## Proteome of mouse NIH3T3 fibroblasts stably expressing wild-type or intrinsically active human Erk1 (R84S, R84H), 1 and 3 days after plating, with or without BVD-523 (1 to 164 of 328)

NIH3T3 mouse fibroblasts were stably transfected with human Erk1, either wild-type or one of two intrinsically active mutants, R84S and R84H. These mutants autophosphorylate and can activate without upstream MEK signalling, and they transform the cells. Contrary to the usual view that oncogenic Erk must be highly active, in the transformed clones TEY phosphorylation of the mutants and of endogenous Erk1/2 is suppressed to barely detectable levels by an Erk-dependent feedback, and Erk inhibition with BVD-523 counterintuitively restores it. Lines carrying the mutants came from transformed foci, while the wild-type line was a pool of G418-resistant colonies. Cells were thawed and collected 1 or 3 days after plating, and some day-3 cultures were treated with BVD-523 (ulixertinib), an ATP-competitive Erk1/2 inhibitor.

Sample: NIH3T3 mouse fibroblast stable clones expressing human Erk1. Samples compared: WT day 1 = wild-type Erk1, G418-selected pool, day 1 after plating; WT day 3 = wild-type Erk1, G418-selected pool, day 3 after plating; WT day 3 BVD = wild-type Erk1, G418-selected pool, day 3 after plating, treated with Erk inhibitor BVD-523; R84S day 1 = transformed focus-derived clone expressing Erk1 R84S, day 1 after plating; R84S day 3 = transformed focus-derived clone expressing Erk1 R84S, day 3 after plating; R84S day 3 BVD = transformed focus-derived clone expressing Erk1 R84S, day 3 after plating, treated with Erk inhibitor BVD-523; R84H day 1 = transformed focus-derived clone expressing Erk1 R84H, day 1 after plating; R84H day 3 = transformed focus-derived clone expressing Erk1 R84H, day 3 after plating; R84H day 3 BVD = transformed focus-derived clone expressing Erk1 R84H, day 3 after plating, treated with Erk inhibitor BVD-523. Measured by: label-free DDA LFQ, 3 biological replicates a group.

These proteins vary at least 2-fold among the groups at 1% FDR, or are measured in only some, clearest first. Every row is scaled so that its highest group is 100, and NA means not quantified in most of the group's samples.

Gene name,Description,WT day 1,WT day 3,WT day 3 BVD,R84S day 1,R84S day 3,R84S day 3 BVD,R84H day 1,R84H day 3,R84H day 3 BVD
Cdc20,Cell division cycle protein 20 homolog,89,13,5,100,41,42,69,20,21
Tagln,Transgelin,100,24,26,97,17,18,58,10,9
Ablim1,Actin-binding LIM protein 1,85,100,89,3,18,10,2,2,3
Ifi202,Interferon-activable protein 202,27,18,10,64,42,34,100,76,67
Slc7a2,Cationic amino acid transporter 2,54,100,88,17,25,14,6,16,7
Upp1,Uridine phosphorylase 1,5,2,NA,35,28,36,74,93,100
Col12a1,Collagen alpha-1(XII) chain,88,30,24,66,3,4,100,5,6
Pdcd4,Programmed cell death protein 4,3,65,100,3,71,55,5,57,84
Gtse1,G2 and S phase-expressed protein 1,100,9,NA,85,26,35,85,11,20
Acta2/Actg2,"Actin, aortic smooth muscle",54,35,53,76,10,13,100,8,9
Plin2,Perilipin-2,100,27,29,61,19,19,68,18,19
Lpl,Lipoprotein lipase,56,100,97,15,25,25,12,16,12
Ube2c,Ubiquitin-conjugating enzyme E2 C,96,20,23,100,41,43,80,32,32
Aurka,Aurora kinase A,82,9,15,100,54,31,74,34,23
Rbm3,RNA-binding protein 3,84,44,15,100,92,34,92,63,47
Mustn1,Musculoskeletal embryonic nuclear protein 1,92,26,19,100,23,21,36,14,12
Aurkb,Aurora kinase B,78,21,17,100,50,42,81,29,28
Ccnd1,G1/S-specific cyclin-D1,64,19,23,100,51,56,64,48,25
Tpx2,Targeting protein for Xklp2,90,19,10,100,54,53,91,37,45
Ccna2,Cyclin-A2,63,21,13,100,32,44,75,32,19
Spp1,Osteopontin,12,20,15,39,58,55,51,81,100
Lamb2,Laminin subunit beta-2,12,54,100,8,18,20,11,9,16
Nusap1,Nucleolar and spindle-associated protein 1,100,15,26,95,38,52,71,26,34
Kif20a,Kinesin-like protein KIF20A,83,16,11,100,46,59,75,35,32
Plk1,Serine/threonine-protein kinase PLK1,100,11,10,71,37,31,65,25,29
Ckap2,Cytoskeleton-associated protein 2,61,24,15,72,38,55,100,31,37
Gpnmb,Transmembrane glycoprotein NMB,9,6,6,34,14,15,100,99,85
Lgr4,Leucine-rich repeat-containing G-protein coupled receptor 4,38,100,72,NA,29,22,NA,11,15
Cd248,Endosialin,59,100,100,41,53,48,25,47,36
C1qtnf3,Complement C1q tumor necrosis factor-related protein 3,95,72,48,100,NA,14,97,12,16
Col11a1,Collagen alpha-1(XI) chain,48,100,62,10,10,9,10,11,11
Nucks1,Nuclear ubiquitous casein and cyclin-dependent kinase substrate 1,31,25,64,38,47,100,33,98,100
Vil1,Villin-1,59,53,30,77,24,19,100,21,17
Ncam1,Neural cell adhesion molecule 1,100,83,65,66,47,33,48,29,25
Prc1,Protein regulator of cytokinesis 1,96,31,25,100,56,48,80,43,41
Anln,Anillin,78,29,27,100,64,69,83,42,48
Hmga2,High mobility group protein HMGI-C,29,19,16,89,65,73,100,83,90
Arhgap22,Rho GTPase-activating protein 22,29,20,46,50,66,54,62,100,94
Il1rl1,Interleukin-1 receptor-like 1,17,9,6,82,32,20,79,100,88
Mcf2l,Guanine nucleotide exchange factor DBS,65,45,NA,52,NA,16,100,NA,16
Pomp,Proteasome maturation protein,66,39,26,100,77,65,87,62,67
Serpinb1a,Leukocyte elastase inhibitor A,83,83,100,28,32,34,19,22,25
Kif22,Kinesin-like protein KIF22,94,35,19,100,50,50,80,36,33
Gsta4,Glutathione S-transferase A4,89,88,100,30,36,36,33,34,43
Col5a2,Collagen alpha-2(V) chain,91,100,77,48,35,31,62,23,23
Rrm2,Ribonucleoside-diphosphate reductase subunit M2,75,25,23,100,45,48,97,42,40
Col5a1,Collagen alpha-1(V) chain,100,80,66,43,34,28,61,23,26
Incenp,Inner centromere protein,84,23,23,100,41,33,74,27,26
Lamb1,Laminin subunit beta-1,66,44,36,88,85,79,100,88,80
Ptgs2,Prostaglandin G/H synthase 2,77,85,11,98,73,45,99,100,61
Rbpms,RNA-binding protein with multiple splicing,32,30,28,58,80,80,74,87,100
Uhrf1,E3 ubiquitin-protein ligase UHRF1,80,32,29,100,71,65,90,53,47
Sema3c,Semaphorin-3C,46,100,75,27,36,24,22,20,17
Lgals9,Galectin-9,52,68,100,35,58,45,24,37,36
Msmo1,Methylsterol monooxygenase 1,20,35,36,32,74,65,38,100,91
Angptl2,Angiopoietin-related protein 2,58,28,23,76,56,54,100,70,85
Tk1,"Thymidine kinase, cytosolic",63,16,18,100,45,35,66,36,30
Cdca8,Borealin,99,18,23,100,66,47,79,43,31
Birc5,Baculoviral IAP repeat-containing protein 5,87,23,25,100,38,34,68,27,27
Vamp5,Vesicle-associated membrane protein 5,85,100,78,34,41,40,27,26,31
Stk10,Serine/threonine-protein kinase 10,79,90,100,44,50,53,34,46,49
Amd1/Amd2,S-adenosylmethionine decarboxylase proenzyme 1,43,17,11,50,20,23,100,16,18
Cryab,Alpha-crystallin B chain,21,20,19,28,61,67,13,100,90
Crlf1,Cytokine receptor-like factor 1,100,25,18,47,NA,NA,57,NA,15
Eef2k,Eukaryotic elongation factor 2 kinase,45,74,100,30,61,74,42,64,77
Col1a1,Collagen alpha-1(I) chain,100,69,45,45,25,23,53,25,23
Serpina3g,Serine protease inhibitor A3G,98,31,NA,89,NA,11,100,NA,NA
Serpine1,Plasminogen activator inhibitor 1,51,100,54,45,45,27,47,30,20
Junb,Transcription factor JunB,NA,100,18,25,48,11,27,41,17
Fam111a,Serine protease FAM111A,71,22,21,91,43,46,100,39,39
Ctsl,Procathepsin L,30,34,42,44,74,65,52,100,75
Trir,Telomerase RNA component interacting RNase,67,64,27,81,58,41,100,52,59
Sorbs1,Sorbin and SH3 domain-containing protein 1,100,43,51,51,20,24,27,15,18
Nid1,Nidogen-1,71,35,29,80,50,40,100,53,51
Diaph3,Protein diaphanous homolog 3,63,22,NA,100,38,44,55,21,26
Top2a,DNA topoisomerase 2-alpha,100,39,37,96,59,57,89,51,53
Ptgs1,Prostaglandin G/H synthase 1,41,40,29,73,61,51,100,93,80
Hspa4l,Heat shock 70 kDa protein 4L,36,46,46,65,85,94,68,100,92
Osbpl3,Oxysterol-binding protein-related protein 3,42,40,38,75,93,100,75,96,96
Epha2,Ephrin type-A receptor 2,64,47,27,100,91,75,97,57,46
Ephb3,Ephrin type-B receptor 3,45,100,90,23,47,45,21,30,30
Tpm1,Tropomyosin alpha-1 chain,100,70,93,76,48,48,61,36,38
Nrp1,Neuropilin-1,100,65,20,91,34,35,55,28,30
Kif11,Kinesin-like protein KIF11,93,31,35,100,65,73,86,47,58
Hmgcs1,"Hydroxymethylglutaryl-CoA synthase, cytoplasmic",24,43,49,40,82,87,45,80,100
Plaur,Urokinase plasminogen activator surface receptor,100,54,18,33,24,14,64,22,19
Prr11,Proline-rich protein 11,45,NA,NA,100,15,NA,81,NA,NA
Fkbp10,Peptidyl-prolyl cis-trans isomerase FKBP10,80,59,52,69,41,35,100,64,63
Fosl1,Fos-related antigen 1,36,26,NA,67,35,19,100,37,28
Cbr2,Carbonyl reductase [NADPH] 2,100,78,96,48,40,34,25,23,27
Sec14l1,SEC14-like protein 1,30,80,73,47,93,99,42,100,99
Loxl3,Lysyl oxidase homolog 3,100,31,23,35,15,19,28,25,14
Tspan14,Tetraspanin-14,81,53,50,84,50,34,100,52,51
Ifi204,Interferon-activable protein 204,46,34,32,74,56,70,100,61,75
Rnpep,Aminopeptidase B,81,93,100,44,47,54,40,45,47
Sod3,Extracellular superoxide dismutase [Cu-Zn],18,36,27,63,82,69,69,100,74
Rrn3,RNA polymerase I-specific transcription initiation factor RRN3,71,42,43,100,52,53,94,40,43
Ccnd2,G1/S-specific cyclin-D2,68,70,100,44,34,53,45,26,42
Ube2s,Ubiquitin-conjugating enzyme E2 S,83,30,31,100,49,59,98,36,33
Hmmr,Hyaluronan mediated motility receptor,95,31,29,100,40,44,64,29,34
Mical2,[F-actin]-monooxygenase MICAL2,90,46,35,100,64,43,79,48,37
Vcan,Versican core protein,35,41,37,75,90,100,69,83,82
Timp1,Metalloproteinase inhibitor 1,100,24,18,74,NA,19,54,19,NA
Fdps,Farnesyl pyrophosphate synthase,33,49,52,48,77,86,51,93,100
Slco2a1,Solute carrier organic anion transporter family member 2A1,100,75,51,93,53,47,64,37,29
Maff,Transcription factor MafF,34,26,NA,100,51,24,51,25,18
Romo1,Reactive oxygen species modulator 1,18,NA,100,20,NA,NA,40,NA,NA
Gramd4,GRAM domain-containing protein 4,44,40,25,100,91,71,82,69,76
Amotl2,Angiomotin-like protein 2,65,66,100,52,90,84,20,26,41
Cyth3,Cytohesin-3,41,38,26,71,91,100,59,96,92
Map3k21,Mitogen-activated protein kinase kinase kinase 21,66,100,76,65,26,30,79,24,20
Arhgef40,Rho guanine nucleotide exchange factor 40,28,52,35,53,73,85,44,100,94
Rbpj,Recombining binding protein suppressor of hairless,40,43,46,73,100,98,73,88,87
Slc44a2,Choline transporter-like protein 2,100,75,65,55,36,34,41,47,34
Cpne4,Copine-4,NA,21,NA,29,44,28,40,77,100
Myl9,Myosin regulatory light polypeptide 9,64,48,46,86,36,40,100,32,37
Enpp1,Ectonucleotide pyrophosphatase/phosphodiesterase family member 1,100,NA,NA,49,NA,17,62,NA,NA
Sox6,Transcription factor SOX-6,87,88,81,100,36,83,NA,22,42
Cnn2,Calponin-2,84,63,62,100,46,57,73,42,31
Slc30a4,Probable proton-coupled zinc antiporter SLC30A4,40,34,26,68,100,79,68,96,84
Ibtk,Inhibitor of Bruton tyrosine kinase,44,51,84,34,74,50,29,97,100
Kiaa1671,Uncharacterized protein KIAA1671,95,100,70,47,52,32,30,31,27
Dab2,Disabled homolog 2,53,53,48,73,97,99,79,96,100
Gas1,Growth arrest-specific protein 1,27,100,91,NA,60,65,NA,54,77
Gstm2,Glutathione S-transferase Mu 2,84,97,100,56,59,57,28,29,45
Tes,Testin,33,36,40,80,84,100,74,82,85
Phlda3,Pleckstrin homology-like domain family A member 3,80,55,49,89,43,52,100,47,40
Eif1ad,Probable RNA-binding protein EIF1AD,100,55,57,90,52,59,93,42,44
Asf1b,Histone chaperone ASF1B,69,31,34,68,71,62,100,63,51
Mxra8,Matrix remodeling-associated protein 8,38,69,60,44,79,81,37,100,96
Tns2,Tensin-2,54,99,100,47,68,88,37,67,72
Hmgn5,High mobility group nucleosome-binding domain-containing protein 5,46,78,85,57,84,86,60,93,100
Zfand5,AN1-type zinc finger protein 5,32,48,NA,34,84,100,38,78,84
Dnaaf5,Dynein axonemal assembly factor 5,43,74,68,45,55,100,21,60,56
Idi1,Isopentenyl-diphosphate Delta-isomerase 1,31,41,56,38,92,100,45,93,82
Gga2,ADP-ribosylation factor-binding protein GGA2,60,100,98,32,58,73,47,64,67
Tacc3,Transforming acidic coiled-coil-containing protein 3,100,44,37,100,68,84,92,63,53
Rusf1,RUS family member 1,73,44,31,100,62,41,69,64,47
Cyb5r1,NADH-cytochrome b5 reductase 1,100,83,82,67,53,41,54,55,47
Abcg2,Broad substrate specificity ATP-binding cassette transporter ABCG2,100,100,86,65,59,61,42,43,44
Eps8,Epidermal growth factor receptor kinase substrate 8,50,53,50,76,96,88,76,100,98
Macrod1,ADP-ribose glycohydrolase MACROD1,100,68,68,34,NA,32,31,33,28
Fkbp11,Peptidyl-prolyl cis-trans isomerase FKBP11,100,60,53,71,48,32,56,38,41
Parvb,Beta-parvin,66,42,46,92,75,84,84,75,100
Dhrs9,Dehydrogenase/reductase SDR family member 9,94,100,92,56,46,36,31,28,31
Col1a2,Collagen alpha-2(I) chain,100,79,62,61,49,44,65,33,35
Pgk2,Phosphoglycerate kinase 2,61,34,46,74,96,89,49,91,100
Irf2bp2,Interferon regulatory factor 2-binding protein 2,44,75,71,57,79,100,62,97,95
Cks2,Cyclin-dependent kinases regulatory subunit 2,78,36,29,75,91,100,90,62,96
Gsto1,Glutathione S-transferase omega-1,44,47,51,81,83,100,81,96,99
Jun,Transcription factor Jun,46,47,24,58,60,40,100,75,40
Myo6,Unconventional myosin-VI,78,87,100,36,69,72,48,96,84
Pycr1,"Pyrroline-5-carboxylate reductase 1, mitochondrial",100,87,92,34,34,33,37,30,31
F3,Tissue factor,51,100,64,49,37,25,37,36,24
Tpm2,Tropomyosin beta chain,100,82,91,95,46,72,90,50,35
Sars1,"Serine--tRNA ligase, cytoplasmic",76,89,100,54,66,67,43,64,62
Papss2,Bifunctional 3'-phosphoadenosine 5'-phosphosulfate synthase 2,82,95,100,53,58,65,47,48,54
Cav1,Caveolin-1,87,53,53,100,67,50,84,48,43
Nde1,Nuclear distribution protein nudE homolog 1,78,50,40,97,69,71,100,48,62
Smpd2,Sphingomyelin phosphodiesterase 2,100,74,70,60,54,36,41,53,47
Spart,Spartin,77,92,100,63,62,66,47,52,49
Dap,Death-associated protein 1,42,54,55,55,74,88,53,100,97
Cat,Catalase,72,100,87,45,71,57,48,76,75
Appl2,DCC-interacting protein 13-beta,34,48,53,28,28,43,42,65,100

Mitotic and cell-cycle proteins such as Cdc20, Plk1, Aurora kinases A and B, cyclin A2, Tpx2 and Kif20a peak on day 1 in all three lines and decline by day 3, as would be expected once cultures slow their proliferation. Uridine phosphorylase 1 (Upp1), Gpnmb and osteopontin (Spp1) are much higher in the mutant lines than in the wild-type line, while Ablim1, Slc7a2 and lipoprotein lipase are highest in the wild-type line. Because the mutant lines derive from single foci and the wild-type line from a pool of colonies, some of these differences may reflect clonal selection rather than Erk activity alone. The three replicates in each group are repeat cultures of the same line, not independent clones.